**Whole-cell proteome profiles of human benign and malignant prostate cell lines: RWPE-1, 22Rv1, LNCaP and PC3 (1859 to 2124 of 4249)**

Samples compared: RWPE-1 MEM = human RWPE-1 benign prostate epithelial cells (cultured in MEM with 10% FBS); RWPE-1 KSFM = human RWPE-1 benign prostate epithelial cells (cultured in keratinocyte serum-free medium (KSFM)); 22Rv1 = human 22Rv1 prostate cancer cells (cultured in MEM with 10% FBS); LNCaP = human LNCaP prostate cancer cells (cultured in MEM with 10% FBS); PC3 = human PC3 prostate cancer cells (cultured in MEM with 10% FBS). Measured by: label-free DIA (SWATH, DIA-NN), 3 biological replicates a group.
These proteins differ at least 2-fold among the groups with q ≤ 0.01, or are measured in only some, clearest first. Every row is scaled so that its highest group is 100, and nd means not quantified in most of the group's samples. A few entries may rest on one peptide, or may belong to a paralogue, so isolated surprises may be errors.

symbol	RWPE-1 MEM	RWPE-1 KSFM	22Rv1	LNCaP	PC3
EXOSC10	93	100	58	43	41
RAI14	24	28	60	53	100
SMTN	19	19	17	25	100
NIT1	92	100	83	65	39
GNL2	75	60	35	100	35
SPTLC3	nd	nd	20	nd	100
CGGBP1	35	50	100	66	77
PLCH1	27	52	100	36	49
VPS16	54	45	46	40	100
PRXL2C	84	100	nd	21	79
RALB	86	100	30	40	70
MVK	80	100	81	53	41
RPS4Y1	nd	nd	100	28	nd
CCNDBP1	52	18	24	50	100
FAF2	96	100	41	61	81
UCK2	52	40	100	57	41
IDH3G	93	93	71	100	40
CTSA	70	33	57	46	100
LNPEP	94	67	47	100	45
SPIN1	98	100	40	50	35
KLC3	100	89	63	31	40
DNAJA3	40	54	80	100	51
BET1L	43	43	25	100	73
DPCD	81	100	87	64	40
DIS3	98	94	100	39	57
ACOT8	84	100	44	40	78
MTERF3	42	36	100	83	74
DARS1	82	100	39	48	46
AGL	93	100	83	45	50
RHOF	67	30	24	nd	100
IQGAP3	33	29	92	36	100
PPIP5K2	65	94	82	38	100
TRADD	39	33	33	52	100
PEG10	26	33	100	nd	31
MAX	47	38	29	31	100
MRPL1	80	100	67	94	35
GPHN	62	64	73	38	100
SKIC2	84	96	35	43	100
ITGB4	76	77	23	35	100
RELA	50	40	53	49	100
HDDC2	47	52	37	100	45
EDEM3	41	31	100	78	81
CDCA8	45	100	53	15	84
TAX1BP1	86	37	47	54	100
GFM2	61	75	50	100	39
NIPSNAP2	37	41	94	100	59
ZNF385A	100	46	nd	20	nd
DNTTIP1	86	100	35	37	80
THOP1	62	73	69	100	37
VPS41	43	36	52	35	100
GLB1	45	41	98	100	68
DNAJC10	38	45	71	51	100
EXOSC9	96	100	67	78	36
RHPN2	63	32	47	100	59
ABR	41	40	62	55	100
PRCP	56	51	37	100	86
MAP7D1	100	42	27	36	55
TERF2	67	73	82	100	34
RNPEP	88	100	84	70	44
CUL7	32	49	39	nd	100
LPGAT1	27	23	100	23	31
MRPL44	66	73	89	100	41
URB1	89	100	43	48	37
ECHS1	56	66	79	100	39
ATP6V1C1	54	43	84	67	100
TIMM21	39	49	83	100	54
STRN3	43	44	100	72	79
DSG2	69	68	40	100	44
PTPMT1	32	45	76	100	43
TASOR	47	60	54	31	100
NFU1	40	42	100	100	78
PSMB10	100	26	nd	23	53
PITRM1	75	86	41	95	100
REEP3	69	31	33	47	100
IRF2BPL	37	38	62	100	99
SMAD2	55	34	98	64	100
PEX1	36	41	100	34	52
ZGPAT	100	68	33	36	64
MRPL4	57	70	87	100	39
NAA25	53	62	100	41	97
CROCC	78	100	36	26	43
LRRC8E	47	34	28	33	100
ARHGEF18	97	76	41	30	100
PNN	100	90	61	43	40
LAMP1	100	80	53	60	36
PEA15	65	26	100	80	59
FANCD2	23	39	100	72	52
RNF167	100	33	69	89	46
STRN	100	79	57	35	69
RAB9A	100	86	42	50	67
AGTRAP	44	48	42	100	51
ATP6AP1	62	35	54	100	82
HNRNPUL2	86	100	43	53	71
ZFAND1	37	43	100	33	75
ERAP2	100	68	nd	nd	34
UGT8	16	nd	100	41	68
CS	60	66	95	100	42
MRM2	100	99	93	56	35
CCDC9	100	88	45	26	51
STK4	92	55	31	34	100
RANBP6	50	44	41	98	100
RAB43	57	22	84	55	100
EMC4	73	67	35	80	100
PGPEP1	88	96	30	97	100
EHD3	82	78	19	38	100
ZNRF2	100	80	24	22	nd
CHML	28	42	47	45	100
ERC1	100	100	44	39	62
MDC1	73	100	86	46	36
RRP12	98	100	56	88	43
IVNS1ABP	40	100	92	36	53
CIAPIN1	94	100	76	68	40
RNF14	30	39	70	100	77
POLE	39	42	100	28	47
ACAD10	37	47	100	68	34
MEST	15	21	100	42	48
NOC3L	77	100	48	46	41
PARN	73	73	73	100	44
MST1R	30	37	nd	nd	100
PHB1	67	76	72	100	41
PRRC2C	65	55	63	41	100
CARM1	52	63	66	32	100
VDAC3	46	50	100	88	46
USP8	98	100	38	47	66
MCRIP1	49	26	53	54	100
HNRNPUL1	87	100	70	44	47
PHF14	82	100	17	nd	50
REL	100	70	55	29	26
GSPT2	83	100	23	64	89
RRM2B	37	48	62	100	98
CDC42BPG	94	77	100	45	33
CD55	37	30	nd	nd	100
PDXK	48	56	35	47	100
CES2	70	100	29	47	44
ALG5	84	100	55	53	40
HSPB8	100	53	27	nd	nd
RRM1	51	42	81	100	53
HIBCH	96	100	44	50	59
BCL10	65	34	36	43	100
SPTLC2	46	35	67	43	100
MAP1LC3B2/MAP1LC3B	100	58	94	41	94
LGMN	28	nd	29	80	100
TMEM238	27	25	76	100	37
ALG6	48	44	41	100	38
CASKIN2	43	41	42	25	100
IMPACT	22	21	72	100	35
PRR11	nd	21	nd	nd	100
PRUNE1	37	37	100	59	57
CALD1	43	36	72	100	53
EPHX1	37	55	57	67	100
OSBPL9	85	63	41	43	100
PPIL4	78	86	87	100	38
MRPL23	59	75	99	100	42
TMPO	94	100	89	73	38
UNC93B1	100	47	35	27	93
PAF1	87	76	100	96	43
TUSC3	52	23	100	21	46
MAPK1	45	41	78	100	82
DDX47	100	82	61	49	41
DOLPP1	98	100	59	83	34
RAD51AP1	13	64	100	nd	46
NUSAP1	56	96	34	31	100
LGALS8	55	45	100	75	35
RIPK1	59	50	61	38	100
DYNC1LI2	89	100	44	53	85
SKIC3	76	100	37	45	88
C5orf22	41	36	54	100	40
AURKA	55	84	38	25	100
ANKH	24	30	nd	100	nd
AIF1L	44	45	42	100	23
NADSYN1	69	58	38	36	100
KIFC1	47	77	60	29	100
MRPL45	52	68	79	100	40
TCF25	47	41	100	89	39
HMG20A	92	100	nd	nd	27
MYO1C	100	97	35	46	67
NT5C	48	59	100	59	35
PARP1	68	100	100	64	44
GNPTG	43	28	48	40	100
SLC4A11	26	nd	nd	nd	100
EXOSC8	86	100	57	62	37
AGPAT3	36	35	57	43	100
FIBP	36	41	100	50	54
TERF2IP	62	69	100	96	40
TIMM23	52	36	37	100	49
MAN1B1	51	62	39	100	53
METTL17	78	72	84	100	37
MRPL37	51	72	87	100	42
MPST	45	46	79	100	54
UBL3	78	100	30	nd	26
MBLAC2	51	71	46	100	38
ZNF503	64	23	88	nd	100
CHCHD10	26	27	49	100	nd
KNTC1	35	50	100	52	61
TRIQK	34	30	45	28	100
TMX3	44	49	100	74	94
GULP1	29	nd	24	100	96
MPG	38	37	100	88	60
CAB39	80	59	40	50	100
S100A8	100	43	17	nd	nd
LONP1	46	57	76	100	76
AP3S1	84	92	100	36	82
FBP1	10	nd	nd	nd	100
SEPHS2	75	76	100	99	34
PEX14	90	79	67	38	100
PROSER2	100	75	25	43	40
TRIR	100	80	79	28	70
EXOG	27	29	50	100	46
DENR	98	98	55	37	100
PAFAH1B2	81	93	38	68	100
NOC2L	89	100	59	55	44
SNAP29	45	37	55	100	94
EXOSC7	98	100	70	73	38
PTCD1	37	43	78	100	46
DCTN2	96	100	53	47	72
SCAF8	90	100	70	33	47
CHMP4C	49	31	38	53	100
SYNJ2	22	21	22	nd	100
HDHD3	61	58	74	100	37
RSL1D1	100	93	36	46	43
MDH2	55	71	100	96	43
HDGFL3	59	100	31	67	63
GNPDA1	100	99	39	80	77
ABCF3	43	42	73	74	100
SMCHD1	40	38	100	91	82
TRPM4	33	45	47	29	100
ITGA1	27	28	nd	nd	100
STIM1	44	45	42	99	100
ARL3	91	92	63	100	46
PRKAA1	66	68	75	39	100
STMN1	79	93	100	28	54
ANGEL2	nd	36	100	53	26
USP5	48	51	100	52	48
SMAP1	98	88	97	38	100
TRMT1L	64	75	90	100	39
SYAP1	44	42	46	53	100
AFG3L2	59	70	56	100	46
TRAPPC4	47	40	100	71	80
PIK3R2	36	34	96	80	100
COA7	44	47	56	100	35
B4GALNT2	100	50	21	37	nd
CYTH2	100	66	52	29	68
TMF1	55	43	94	100	81
TMED3	33	37	86	100	39
PVR	100	70	46	42	39
AKR1C2	34	19	100	nd	nd
HACD3	54	62	97	100	45
ZKSCAN1	35	44	100	49	25
AZGP1	19	nd	100	49	35
PCYT2	49	58	63	100	45
CLMN	39	34	100	36	93
RRP1	96	100	43	49	48
LLPH	100	89	44	78	38
CEP55	55	77	37	27	100
PARL	67	100	58	96	34
PI4KB	88	67	95	40	100
CLN6	47	46	100	80	35
FASN	35	47	100	63	36
SLC29A1	51	100	77	33	54
MFSD10	57	69	75	30	100
MAP4K2	nd	nd	40	23	100
RPP38	75	68	56	100	37
ALKBH5	34	42	70	100	85
ACTMAP	74	81	100	91	26
CCDC124	100	92	43	39	53
GATAD2B	100	93	61	38	61